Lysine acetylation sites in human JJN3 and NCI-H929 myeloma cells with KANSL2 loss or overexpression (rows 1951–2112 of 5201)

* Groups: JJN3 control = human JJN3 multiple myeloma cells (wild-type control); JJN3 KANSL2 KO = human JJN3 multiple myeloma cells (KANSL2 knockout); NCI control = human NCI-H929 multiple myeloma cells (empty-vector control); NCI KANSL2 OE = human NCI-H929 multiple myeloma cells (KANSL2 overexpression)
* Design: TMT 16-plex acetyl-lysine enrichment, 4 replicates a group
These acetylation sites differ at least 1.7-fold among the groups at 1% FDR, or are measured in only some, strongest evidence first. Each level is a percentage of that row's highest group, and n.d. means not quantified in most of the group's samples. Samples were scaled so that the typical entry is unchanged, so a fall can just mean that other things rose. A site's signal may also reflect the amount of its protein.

* CLTCL1/CLTC K764 Clathrin heavy chain 2 [P53675]  JJN3 control = 46, JJN3 KANSL2 KO = 48, NCI control = 100, NCI KANSL2 OE = 94
* TMPO K667 Lamina-associated polypeptide 2, isoform alpha [P42166]  JJN3 control = 54, JJN3 KANSL2 KO = 40, NCI control = 94, NCI KANSL2 OE = 100
* RAD23A K36 UV excision repair protein RAD23 homolog A [P54725]  JJN3 control = 46, JJN3 KANSL2 KO = 46, NCI control = 98, NCI KANSL2 OE = 100
* DNAJC1 K260 DnaJ homolog subfamily C member 1 [Q96KC8]  JJN3 control = 19, JJN3 KANSL2 KO = 28, NCI control = 94, NCI KANSL2 OE = 100
* IDH2 K69 Isocitrate dehydrogenase [NADP], mitochondrial [P48735]  JJN3 control = 52, JJN3 KANSL2 KO = 42, NCI control = 100, NCI KANSL2 OE = 73
* IMP3 K6 U3 small nucleolar ribonucleoprotein protein IMP3 [Q9NV31]  JJN3 control = 34, JJN3 KANSL2 KO = 30, NCI control = 79, NCI KANSL2 OE = 100
* PDAP1 K172 28 kDa heat- and acid-stable phosphoprotein [Q13442]  JJN3 control = 100, JJN3 KANSL2 KO = 82, NCI control = 40, NCI KANSL2 OE = 39
* PHF3 K170 PHD finger protein 3 [Q92576]  JJN3 control = 100, JJN3 KANSL2 KO = 93, NCI control = 38, NCI KANSL2 OE = 46
* HSP90B1 K603 Endoplasmin [P14625]  JJN3 control = 43, JJN3 KANSL2 KO = 31, NCI control = 100, NCI KANSL2 OE = 84
* MCM2 K384 DNA replication licensing factor MCM2 [P49736]  JJN3 control = 100, JJN3 KANSL2 KO = 89, NCI control = 43, NCI KANSL2 OE = 46
* TRAM1 K335 Translocating chain-associated membrane protein 1 [Q15629]  JJN3 control = 43, JJN3 KANSL2 KO = 40, NCI control = 86, NCI KANSL2 OE = 100
* RAB8A K3 Ras-related protein Rab-8A [P61006]  JJN3 control = 100, JJN3 KANSL2 KO = 66, NCI control = 38, NCI KANSL2 OE = 37
* PDIA4 K218 Protein disulfide-isomerase A4 [P13667]  JJN3 control = 43, JJN3 KANSL2 KO = 44, NCI control = 98, NCI KANSL2 OE = 100
* KIF23 K877 Kinesin-like protein [Q02241]  JJN3 control = 100, JJN3 KANSL2 KO = 98, NCI control = 40, NCI KANSL2 OE = 44
* RSL24D1 K125 Probable ribosome biogenesis protein RLP24 [Q9UHA3]  JJN3 control = 36, JJN3 KANSL2 KO = 39, NCI control = 96, NCI KANSL2 OE = 100
* BRD1 K418 Bromodomain-containing protein 1 [O95696]  JJN3 control = 39, JJN3 KANSL2 KO = 47, NCI control = 80, NCI KANSL2 OE = 100
* MCMBP K332 Mini-chromosome maintenance complex-binding protein [Q9BTE3]  JJN3 control = 99, JJN3 KANSL2 KO = 100, NCI control = 44, NCI KANSL2 OE = 43
* AFF1 K569 AF4/FMR2 family member 1 [P51825]  JJN3 control = 100, JJN3 KANSL2 KO = 93, NCI control = 43, NCI KANSL2 OE = 35
* LSP1 K310 Lymphocyte-specific protein 1 [P33241]  JJN3 control = 100, JJN3 KANSL2 KO = 76, NCI control = 48, NCI KANSL2 OE = 47
* PPP1R10 K155 Serine/threonine-protein phosphatase 1 regulatory subunit 10 [Q96QC0]  JJN3 control = 92, JJN3 KANSL2 KO = 100, NCI control = 45, NCI KANSL2 OE = 44
* CDK12 K445 Cyclin-dependent kinase 12 [Q9NYV4]  JJN3 control = 85, JJN3 KANSL2 KO = 100, NCI control = 43, NCI KANSL2 OE = 46
* PAXIP1 K847 PAX-interacting protein 1 [Q6ZW49]  JJN3 control = 71, JJN3 KANSL2 KO = 100, NCI control = 33, NCI KANSL2 OE = 36
* AUTS2 K1254 Autism susceptibility gene 2 protein [Q8WXX7]  JJN3 control = 63, JJN3 KANSL2 KO = 100, NCI control = 34, NCI KANSL2 OE = 36
* H1-0 K132 Histone H1.0 [P07305]  JJN3 control = 58, JJN3 KANSL2 KO = 40, NCI control = 100, NCI KANSL2 OE = 97
* GLCCI1 K200 Glucocorticoid-induced transcript 1 protein [Q86VQ1]  JJN3 control = 38, JJN3 KANSL2 KO = 30, NCI control = 99, NCI KANSL2 OE = 100
* PAGR1 K203 PAXIP1-associated glutamate-rich protein 1 [Q9BTK6]  JJN3 control = 100, JJN3 KANSL2 KO = 87, NCI control = 43, NCI KANSL2 OE = 44
* MYBL1 K394 Myb-related protein A [P10243]  JJN3 control = 45, JJN3 KANSL2 KO = 41, NCI control = 100, NCI KANSL2 OE = 100
* SLC25A20 K157 Mitochondrial carnitine/acylcarnitine carrier protein [O43772]  JJN3 control = 44, JJN3 KANSL2 KO = 37, NCI control = 86, NCI KANSL2 OE = 100
* PFKP K736 ATP-dependent 6-phosphofructokinase, platelet type [Q01813]  JJN3 control = 54, JJN3 KANSL2 KO = 48, NCI control = 100, NCI KANSL2 OE = 94
* PDS5A K292 Sister chromatid cohesion protein PDS5 homolog A [Q29RF7]  JJN3 control = 40, JJN3 KANSL2 KO = 41, NCI control = 84, NCI KANSL2 OE = 100
* PSME2 K154 Proteasome activator complex subunit 2 [Q9UL46]  JJN3 control = 30, JJN3 KANSL2 KO = 38, NCI control = 100, NCI KANSL2 OE = 92
* PIAS4 K289 E3 SUMO-protein ligase PIAS4 [Q8N2W9]  JJN3 control = 100, JJN3 KANSL2 KO = 65, NCI control = 22, NCI KANSL2 OE = 30
* RPL5 K43 Large ribosomal subunit protein uL18 [P46777]  JJN3 control = 31, JJN3 KANSL2 KO = 32, NCI control = 72, NCI KANSL2 OE = 100
* PCNP K81 PEST proteolytic signal-containing nuclear protein [Q8WW12]  JJN3 control = 100, JJN3 KANSL2 KO = 92, NCI control = 49, NCI KANSL2 OE = 43
* NTN4 K605 Netrin-4 [Q9HB63]  JJN3 control = 90, JJN3 KANSL2 KO = 100, NCI control = 40, NCI KANSL2 OE = 41
* CANX K99 Calnexin [P27824]  JJN3 control = 49, JJN3 KANSL2 KO = 39, NCI control = 100, NCI KANSL2 OE = 93
* ACLY K259 ATP-citrate synthase [P53396]  JJN3 control = 87, JJN3 KANSL2 KO = 100, NCI control = 35, NCI KANSL2 OE = 40
* HNRNPL K538 Heterogeneous nuclear ribonucleoprotein L [P14866]  JJN3 control = 58, JJN3 KANSL2 KO = 44, NCI control = 93, NCI KANSL2 OE = 100
* TACC1 K740 Transforming acidic coiled-coil-containing protein 1 [O75410]  JJN3 control = 89, JJN3 KANSL2 KO = 100, NCI control = 48, NCI KANSL2 OE = 45
* PHF6 K21 PHD finger protein 6 [Q8IWS0]  JJN3 control = 46, JJN3 KANSL2 KO = 42, NCI control = 97, NCI KANSL2 OE = 100
* FAM98B K299 Protein FAM98B [Q52LJ0]  JJN3 control = 82, JJN3 KANSL2 KO = 100, NCI control = 45, NCI KANSL2 OE = 38
* NAT10 K947 RNA cytidine acetyltransferase [Q9H0A0]  JJN3 control = 40, JJN3 KANSL2 KO = 36, NCI control = 85, NCI KANSL2 OE = 100
* KIF21B K10 Kinesin-like protein KIF21B [O75037]  JJN3 control = 100, JJN3 KANSL2 KO = 92, NCI control = 36, NCI KANSL2 OE = 33
* CSE1L K574 Exportin-2 [P55060]  JJN3 control = 41, JJN3 KANSL2 KO = 45, NCI control = 88, NCI KANSL2 OE = 100
* MTHFD2 K152 Bifunctional methylenetetrahydrofolate dehydrogenase/cyclohydrolase, mitochondrial [P13995]  JJN3 control = 48, JJN3 KANSL2 KO = 36, NCI control = 100, NCI KANSL2 OE = 86
* EIF3H K172 Eukaryotic translation initiation factor 3 subunit H [O15372]  JJN3 control = 42, JJN3 KANSL2 KO = 38, NCI control = 100, NCI KANSL2 OE = 100
* NOP10 K40 H/ACA ribonucleoprotein complex subunit 3 [Q9NPE3]  JJN3 control = 41, JJN3 KANSL2 KO = 46, NCI control = 93, NCI KANSL2 OE = 100
* LONP1 K411 Lon protease homolog, mitochondrial [P36776]  JJN3 control = 42, JJN3 KANSL2 KO = 43, NCI control = 100, NCI KANSL2 OE = 85
* BARGIN/SH3BP1 K59 Bargin [Q6ZT62]  JJN3 control = 97, JJN3 KANSL2 KO = 100, NCI control = 55, NCI KANSL2 OE = 33
* AP2A1 K177 AP-2 complex subunit alpha-1 [O95782]  JJN3 control = 43, JJN3 KANSL2 KO = 41, NCI control = 79, NCI KANSL2 OE = 100
* HNRNPC K204 Heterogeneous nuclear ribonucleoproteins C1/C2 [P07910]  JJN3 control = 40, JJN3 KANSL2 KO = 34, NCI control = 100, NCI KANSL2 OE = 96
* ME2 K24 NAD-dependent malic enzyme, mitochondrial [P23368]  JJN3 control = 44, JJN3 KANSL2 KO = 36, NCI control = 100, NCI KANSL2 OE = 65
* FLII K21 Protein flightless-1 homolog [Q13045]  JJN3 control = 96, JJN3 KANSL2 KO = 100, NCI control = 42, NCI KANSL2 OE = 43
* PUF60 K454 Poly(U)-binding-splicing factor PUF60 [Q9UHX1]  JJN3 control = 78, JJN3 KANSL2 KO = 100, NCI control = 47, NCI KANSL2 OE = 44
* PRRC2C K1581 Protein PRRC2C [Q9Y520]  JJN3 control = 100, JJN3 KANSL2 KO = 36, NCI control = 32, NCI KANSL2 OE = 26
* RPL13 K105 Large ribosomal subunit protein eL13 [P26373]  JJN3 control = 32, JJN3 KANSL2 KO = 22, NCI control = 100, NCI KANSL2 OE = 95
* ATP5F1A K126 ATP synthase F(1) complex subunit alpha, mitochondrial [P25705]  JJN3 control = 44, JJN3 KANSL2 KO = 46, NCI control = 100, NCI KANSL2 OE = 93
* ARHGAP4 K885 Rho GTPase-activating protein 4 [P98171]  JJN3 control = 43, JJN3 KANSL2 KO = 49, NCI control = 98, NCI KANSL2 OE = 100
* NDRG1 K14 Protein NDRG1 [Q92597]  JJN3 control = 100, JJN3 KANSL2 KO = 94, NCI control = 19, NCI KANSL2 OE = 20
* HSPA9 K612 Stress-70 protein, mitochondrial [P38646]  JJN3 control = 46, JJN3 KANSL2 KO = 45, NCI control = 100, NCI KANSL2 OE = 90
* ADA K232 Adenosine deaminase [P00813]  JJN3 control = 40, JJN3 KANSL2 KO = 48, NCI control = 100, NCI KANSL2 OE = 85
* HTATSF1 K297 17S U2 SnRNP complex component HTATSF1 [O43719]  JJN3 control = 50, JJN3 KANSL2 KO = 45, NCI control = 92, NCI KANSL2 OE = 100
* GARS1 K426 Glycine--tRNA ligase [P41250]  JJN3 control = 45, JJN3 KANSL2 KO = 44, NCI control = 100, NCI KANSL2 OE = 98
* KDM2B K596 Lysine-specific demethylase 2B [Q8NHM5]  JJN3 control = 100, JJN3 KANSL2 KO = 93, NCI control = 45, NCI KANSL2 OE = 48
* HSPA5 K294 Endoplasmic reticulum chaperone BiP [P11021]  JJN3 control = 35, JJN3 KANSL2 KO = 39, NCI control = 100, NCI KANSL2 OE = 90
* P4HB K308 Protein disulfide-isomerase [P07237]  JJN3 control = 29, JJN3 KANSL2 KO = 28, NCI control = 100, NCI KANSL2 OE = 87
* IRF4 K123 Interferon regulatory factor 4 [Q15306]  JJN3 control = 36, JJN3 KANSL2 KO = 35, NCI control = 91, NCI KANSL2 OE = 100
* PGK1 K48 Phosphoglycerate kinase 1 [P00558]  JJN3 control = 42, JJN3 KANSL2 KO = 41, NCI control = 100, NCI KANSL2 OE = 78
* JADE1 K683 Protein Jade-1 [Q6IE81]  JJN3 control = 83, JJN3 KANSL2 KO = 100, NCI control = 39, NCI KANSL2 OE = 42
* MEAF6 K182 Chromatin modification-related protein MEAF6 [Q9HAF1]  JJN3 control = 97, JJN3 KANSL2 KO = 100, NCI control = 46, NCI KANSL2 OE = 54
* STRBP K65 Spermatid perinuclear RNA-binding protein [Q96SI9]  JJN3 control = 34, JJN3 KANSL2 KO = 31, NCI control = 93, NCI KANSL2 OE = 100
* RIPK2 K72 Receptor-interacting serine/threonine-protein kinase 2 [O43353]  JJN3 control = 100, JJN3 KANSL2 KO = 84, NCI control = 45, NCI KANSL2 OE = 40
* SH2D4A K30 SH2 domain-containing protein 4A [Q9H788]  JJN3 control = 36, JJN3 KANSL2 KO = 30, NCI control = 100, NCI KANSL2 OE = 74
* PSME1 K187 Proteasome activator complex subunit 1 [Q06323]  JJN3 control = 42, JJN3 KANSL2 KO = 54, NCI control = 100, NCI KANSL2 OE = 96
* RSF1 K1386 Remodeling and spacing factor 1 [Q96T23]  JJN3 control = 86, JJN3 KANSL2 KO = 100, NCI control = 48, NCI KANSL2 OE = 46
* FAM50A K42 Protein FAM50A [Q14320]  JJN3 control = 51, JJN3 KANSL2 KO = 36, NCI control = 100, NCI KANSL2 OE = 97
* ALDH1L1 K229 Cytosolic 10-formyltetrahydrofolate dehydrogenase [O75891]  JJN3 control = 46, JJN3 KANSL2 KO = 38, NCI control = 84, NCI KANSL2 OE = 100
* ZNF281 K792 Zinc finger protein 281 [Q9Y2X9]  JJN3 control = 64, JJN3 KANSL2 KO = 100, NCI control = 41, NCI KANSL2 OE = 47
* SAR1A K166 Small COPII coat GTPase SAR1A [Q9NR31]  JJN3 control = 53, JJN3 KANSL2 KO = 34, NCI control = 83, NCI KANSL2 OE = 100
* PAK2 K288 Serine/threonine-protein kinase PAK 2 [Q13177]  JJN3 control = 38, JJN3 KANSL2 KO = 52, NCI control = 100, NCI KANSL2 OE = 83
* ING5 K112 Inhibitor of growth protein 5 [Q8WYH8]  JJN3 control = 47, JJN3 KANSL2 KO = 51, NCI control = 98, NCI KANSL2 OE = 100
* CLTC K1118 Clathrin heavy chain 1 [Q00610]  JJN3 control = 35, JJN3 KANSL2 KO = 31, NCI control = 100, NCI KANSL2 OE = 81
* HSPA4 K356 Heat shock 70 kDa protein 4 [P34932]  JJN3 control = 47, JJN3 KANSL2 KO = 52, NCI control = 100, NCI KANSL2 OE = 97
* PSME1 K97 Proteasome activator complex subunit 1 [Q06323]  JJN3 control = 34, JJN3 KANSL2 KO = 29, NCI control = 100, NCI KANSL2 OE = 89
* TMED10 K140 Transmembrane emp24 domain-containing protein 10 [P49755]  JJN3 control = 40, JJN3 KANSL2 KO = 34, NCI control = 97, NCI KANSL2 OE = 100
* PPP1R14C/PPP1R14B K75 Protein phosphatase 1 regulatory subunit 14C [Q8TAE6]  JJN3 control = 100, JJN3 KANSL2 KO = 74, NCI control = 43, NCI KANSL2 OE = 46
* ZMYND8 K299 MYND-type zinc finger-containing chromatin reader ZMYND8 [Q9ULU4]  JJN3 control = 54, JJN3 KANSL2 KO = 42, NCI control = 100, NCI KANSL2 OE = 97
* SMAP K174 Small acidic protein [O00193]  JJN3 control = 100, JJN3 KANSL2 KO = 90, NCI control = 44, NCI KANSL2 OE = 41
* ATAD1 K144 Outer mitochondrial transmembrane helix translocase [Q8NBU5]  JJN3 control = 56, JJN3 KANSL2 KO = 42, NCI control = 100, NCI KANSL2 OE = 98
* RNH1 K173 Ribonuclease inhibitor [P13489]  JJN3 control = 37, JJN3 KANSL2 KO = 32, NCI control = 100, NCI KANSL2 OE = 97
* ACAT1 K202 Acetyl-CoA acetyltransferase, mitochondrial [P24752]  JJN3 control = 54, JJN3 KANSL2 KO = 44, NCI control = 100, NCI KANSL2 OE = 97
* APEX1 K52 DNA repair nuclease/redox regulator APEX1 [P27695]  JJN3 control = 32, JJN3 KANSL2 KO = 53, NCI control = 86, NCI KANSL2 OE = 100
* SDHA K167 Succinate dehydrogenase [ubiquinone] flavoprotein subunit, mitochondrial [P31040]  JJN3 control = 39, JJN3 KANSL2 KO = 37, NCI control = 100, NCI KANSL2 OE = 99
* FBXO7 K289 F-box only protein 7 [Q9Y3I1]  JJN3 control = 100, JJN3 KANSL2 KO = 87, NCI control = 48, NCI KANSL2 OE = 47
* IQGAP2 K1454 Ras GTPase-activating-like protein IQGAP2 [Q13576]  JJN3 control = 44, JJN3 KANSL2 KO = 28, NCI control = 100, NCI KANSL2 OE = 74
* DDX21 K110 Nucleolar RNA helicase 2 [Q9NR30]  JJN3 control = 77, JJN3 KANSL2 KO = 100, NCI control = 43, NCI KANSL2 OE = 46
* AHNAK K3073 Neuroblast differentiation-associated protein AHNAK [Q09666]  JJN3 control = 78, JJN3 KANSL2 KO = 100, NCI control = 40, NCI KANSL2 OE = 40
* AGPS K476 Alkyldihydroxyacetonephosphate synthase, peroxisomal [O00116]  JJN3 control = 57, JJN3 KANSL2 KO = 36, NCI control = 99, NCI KANSL2 OE = 100
* NHP2 K69 H/ACA ribonucleoprotein complex subunit 2 [Q9NX24]  JJN3 control = 40, JJN3 KANSL2 KO = 40, NCI control = 95, NCI KANSL2 OE = 100
* MTDH K441 Protein LYRIC [Q86UE4]  JJN3 control = 38, JJN3 KANSL2 KO = 44, NCI control = 93, NCI KANSL2 OE = 100
* SKP2 K404 S-phase kinase-associated protein 2 [Q13309]  JJN3 control = 100, JJN3 KANSL2 KO = 56, NCI control = 36, NCI KANSL2 OE = 47
* HSPA9 K563 Stress-70 protein, mitochondrial [P38646]  JJN3 control = 53, JJN3 KANSL2 KO = 43, NCI control = 100, NCI KANSL2 OE = 98
* H2AC6 K96 Histone H2A type 1-C [Q93077]  JJN3 control = 46, JJN3 KANSL2 KO = 43, NCI control = 98, NCI KANSL2 OE = 100
* EIF4G1 K853 Eukaryotic translation initiation factor 4 gamma 1 [Q04637]  JJN3 control = 32, JJN3 KANSL2 KO = 23, NCI control = 100, NCI KANSL2 OE = 85
* HMGB3 K126 High mobility group protein B3 [O15347]  JJN3 control = 46, JJN3 KANSL2 KO = 48, NCI control = 100, NCI KANSL2 OE = 91
* OXA1L K343 Mitochondrial inner membrane protein OXA1L [Q15070]  JJN3 control = 48, JJN3 KANSL2 KO = 43, NCI control = 88, NCI KANSL2 OE = 100
* RBM5/RBM10 K542 RNA-binding protein 5 [P52756]  JJN3 control = 62, JJN3 KANSL2 KO = 100, NCI control = 40, NCI KANSL2 OE = 42
* HSP90AA1/HSP90AB1 K362 Heat shock protein HSP 90-alpha [P07900]  JJN3 control = 41, JJN3 KANSL2 KO = 36, NCI control = 78, NCI KANSL2 OE = 100
* MRPL3 K298 39S ribosomal protein L3, mitochondrial [P09001]  JJN3 control = 47, JJN3 KANSL2 KO = 42, NCI control = 97, NCI KANSL2 OE = 100
* P4HB K65 Protein disulfide-isomerase [P07237]  JJN3 control = 45, JJN3 KANSL2 KO = 41, NCI control = 100, NCI KANSL2 OE = 94
* TIPRL K140 TIP41-like protein [O75663]  JJN3 control = 52, JJN3 KANSL2 KO = 42, NCI control = 100, NCI KANSL2 OE = 97
* FDXR K287 NADPH:adrenodoxin oxidoreductase, mitochondrial [P22570]  JJN3 control = 51, JJN3 KANSL2 KO = 37, NCI control = 100, NCI KANSL2 OE = 90
* AK2 K65 Adenylate kinase 2, mitochondrial [P54819]  JJN3 control = 40, JJN3 KANSL2 KO = 33, NCI control = 100, NCI KANSL2 OE = 98
* RSL1D1 K33 Ribosomal L1 domain-containing protein 1 [O76021]  JJN3 control = 44, JJN3 KANSL2 KO = 47, NCI control = 99, NCI KANSL2 OE = 100
* ZCCHC8 K71 Zinc finger CCHC domain-containing protein 8 [Q6NZY4]  JJN3 control = 31, JJN3 KANSL2 KO = 34, NCI control = 100, NCI KANSL2 OE = 94
* DLD K127 Dihydrolipoyl dehydrogenase, mitochondrial [P09622]  JJN3 control = 53, JJN3 KANSL2 KO = 28, NCI control = 100, NCI KANSL2 OE = 93
* KMT2A K1243 Histone-lysine N-methyltransferase 2A [Q03164]  JJN3 control = 99, JJN3 KANSL2 KO = 100, NCI control = 38, NCI KANSL2 OE = 57
* TOP1 K439 DNA topoisomerase 1 [P11387]  JJN3 control = 47, JJN3 KANSL2 KO = 50, NCI control = 96, NCI KANSL2 OE = 100
* UAP1 K7 UDP-N-acetylhexosamine pyrophosphorylase [Q16222]  JJN3 control = 47, JJN3 KANSL2 KO = 46, NCI control = 100, NCI KANSL2 OE = 98
* LCP1 K472 Plastin-2 [P13796]  JJN3 control = 100, JJN3 KANSL2 KO = 98, NCI control = 33, NCI KANSL2 OE = 39
* ETV3 K388 ETS translocation variant 3 [P41162]  JJN3 control = 77, JJN3 KANSL2 KO = 100, NCI control = 41, NCI KANSL2 OE = 34
* TOP2A K1454 DNA topoisomerase 2-alpha [P11388]  JJN3 control = 100, JJN3 KANSL2 KO = 83, NCI control = 28, NCI KANSL2 OE = 33
* RPL4 K175 Large ribosomal subunit protein uL4 [P36578]  JJN3 control = 42, JJN3 KANSL2 KO = 43, NCI control = 91, NCI KANSL2 OE = 100
* TOMM70 K300 Mitochondrial import receptor subunit TOM70 [O94826]  JJN3 control = 48, JJN3 KANSL2 KO = 38, NCI control = 90, NCI KANSL2 OE = 100
* RPS4X K120 Small ribosomal subunit protein eS4, X isoform [P62701]  JJN3 control = 40, JJN3 KANSL2 KO = 35, NCI control = 96, NCI KANSL2 OE = 100
* UBN2 K976 Ubinuclein-2 [Q6ZU65]  JJN3 control = 54, JJN3 KANSL2 KO = 42, NCI control = 92, NCI KANSL2 OE = 100
* GSTK1 K54 Glutathione S-transferase kappa 1 [Q9Y2Q3]  JJN3 control = 54, JJN3 KANSL2 KO = 47, NCI control = 100, NCI KANSL2 OE = 94
* RPL3 K341 Large ribosomal subunit protein uL3 [P39023]  JJN3 control = 30, JJN3 KANSL2 KO = 33, NCI control = 95, NCI KANSL2 OE = 100
* TST K14 Thiosulfate sulfurtransferase [Q16762]  JJN3 control = 44, JJN3 KANSL2 KO = 39, NCI control = 100, NCI KANSL2 OE = 74
* PSMC2 K418 26S protease regulatory subunit 7 [P35998]  JJN3 control = 47, JJN3 KANSL2 KO = 48, NCI control = 89, NCI KANSL2 OE = 100
* RPS9 K91 Small ribosomal subunit protein uS4 [P46781]  JJN3 control = 49, JJN3 KANSL2 KO = 47, NCI control = 88, NCI KANSL2 OE = 100
* IDH3G K315 Isocitrate dehydrogenase [NAD] subunit gamma, mitochondrial [P51553]  JJN3 control = 32, JJN3 KANSL2 KO = 37, NCI control = 99, NCI KANSL2 OE = 100
* GARS1 K85 Glycine--tRNA ligase [P41250]  JJN3 control = 40, JJN3 KANSL2 KO = 41, NCI control = 100, NCI KANSL2 OE = 90
* PPP1R8 K343 Nuclear inhibitor of protein phosphatase 1 [Q12972]  JJN3 control = 82, JJN3 KANSL2 KO = 100, NCI control = 39, NCI KANSL2 OE = 61
* H1-5 K66 Histone H1.5 [P16401]  JJN3 control = 100, JJN3 KANSL2 KO = 94, NCI control = 55, NCI KANSL2 OE = 49
* ATAD2B K1363 ATPase family AAA domain-containing protein 2B [Q9ULI0]  JJN3 control = 83, JJN3 KANSL2 KO = 100, NCI control = 51, NCI KANSL2 OE = 41
* NPAT K429 Protein NPAT [Q14207]  JJN3 control = 66, JJN3 KANSL2 KO = 100, NCI control = 41, NCI KANSL2 OE = 68
* SON K288 Protein SON [P18583]  JJN3 control = 100, JJN3 KANSL2 KO = 100, NCI control = 42, NCI KANSL2 OE = 48
* RPS24 K129 40S ribosomal protein S24 [P62847]  JJN3 control = 58, JJN3 KANSL2 KO = 100, NCI control = 36, NCI KANSL2 OE = 48
* RPL21 K129 Large ribosomal subunit protein eL21 [P46778]  JJN3 control = 41, JJN3 KANSL2 KO = 39, NCI control = 98, NCI KANSL2 OE = 100
* CLTC K1609 Clathrin heavy chain 1 [Q00610]  JJN3 control = 35, JJN3 KANSL2 KO = 34, NCI control = 92, NCI KANSL2 OE = 100
* TOP2A K1367 DNA topoisomerase 2-alpha [P11388]  JJN3 control = 77, JJN3 KANSL2 KO = 100, NCI control = 36, NCI KANSL2 OE = 44
* HMG20B K52 SWI/SNF-related matrix-associated actin-dependent regulator of chromatin subfamily E member 1-related [Q9P0W2]  JJN3 control = 100, JJN3 KANSL2 KO = 84, NCI control = 40, NCI KANSL2 OE = 47
* HSPA4L K68 Heat shock 70 kDa protein 4L [O95757]  JJN3 control = 100, JJN3 KANSL2 KO = 62, NCI control = 44, NCI KANSL2 OE = 37
* TJAP1 K8 Tight junction-associated protein 1 [Q5JTD0]  JJN3 control = 69, JJN3 KANSL2 KO = 100, NCI control = 39, NCI KANSL2 OE = 40
* FKBP4 K294 Peptidyl-prolyl cis-trans isomerase FKBP4 [Q02790]  JJN3 control = 36, JJN3 KANSL2 KO = 44, NCI control = 88, NCI KANSL2 OE = 100
* LMNA K90 Prelamin-A/C [P02545]  JJN3 control = 42, JJN3 KANSL2 KO = 50, NCI control = 100, NCI KANSL2 OE = 92
* PIN4 K47 Peptidyl-prolyl cis-trans isomerase NIMA-interacting 4 [Q9Y237]  JJN3 control = 50, JJN3 KANSL2 KO = 40, NCI control = 100, NCI KANSL2 OE = 93
* NCAM1 K811 Neural cell adhesion molecule 1 [A0A087WV75]  JJN3 control = 27, JJN3 KANSL2 KO = 39, NCI control = 100, NCI KANSL2 OE = 67
* NDUFAF4 K57 NADH dehydrogenase [ubiquinone] 1 alpha subcomplex assembly factor 4 [Q9P032]  JJN3 control = 52, JJN3 KANSL2 KO = 43, NCI control = 96, NCI KANSL2 OE = 100
* RPL9 K28 Large ribosomal subunit protein uL6 [P32969]  JJN3 control = 47, JJN3 KANSL2 KO = 41, NCI control = 93, NCI KANSL2 OE = 100
* HYOU1 K655 Hypoxia up-regulated protein 1 [Q9Y4L1]  JJN3 control = 34, JJN3 KANSL2 KO = 29, NCI control = 100, NCI KANSL2 OE = 74
* MSN K79 Moesin [P26038]  JJN3 control = 43, JJN3 KANSL2 KO = 44, NCI control = 100, NCI KANSL2 OE = 88
* HSPA9 K206 Stress-70 protein, mitochondrial [P38646]  JJN3 control = 42, JJN3 KANSL2 KO = 46, NCI control = 100, NCI KANSL2 OE = 89
* NCOA3 K620 Nuclear receptor coactivator 3 [Q9Y6Q9]  JJN3 control = 56, JJN3 KANSL2 KO = 100, NCI control = 39, NCI KANSL2 OE = 39
* BBX K155 HMG box transcription factor BBX [Q8WY36]  JJN3 control = 100, JJN3 KANSL2 KO = 75, NCI control = 41, NCI KANSL2 OE = 39
* RRM2 K204 Ribonucleoside-diphosphate reductase subunit M2 [P31350]  JJN3 control = 40, JJN3 KANSL2 KO = 38, NCI control = 98, NCI KANSL2 OE = 100
* EGLN1 K408 Egl nine homolog 1 [Q9GZT9]  JJN3 control = 40, JJN3 KANSL2 KO = 45, NCI control = 89, NCI KANSL2 OE = 100
* MMS22L K961 Protein MMS22-like [Q6ZRQ5]  JJN3 control = 50, JJN3 KANSL2 KO = 34, NCI control = 100, NCI KANSL2 OE = 100
* METTL16 K251 RNA N(6)-adenosine-methyltransferase METTL16 [Q86W50]  JJN3 control = 99, JJN3 KANSL2 KO = 100, NCI control = 43, NCI KANSL2 OE = 45
* HNRNPD K231 Heterogeneous nuclear ribonucleoprotein D0 [Q14103]  JJN3 control = 34, JJN3 KANSL2 KO = 30, NCI control = 100, NCI KANSL2 OE = 72
* CLPB K673 Mitochondrial disaggregase [Q9H078]  JJN3 control = 42, JJN3 KANSL2 KO = 43, NCI control = 91, NCI KANSL2 OE = 100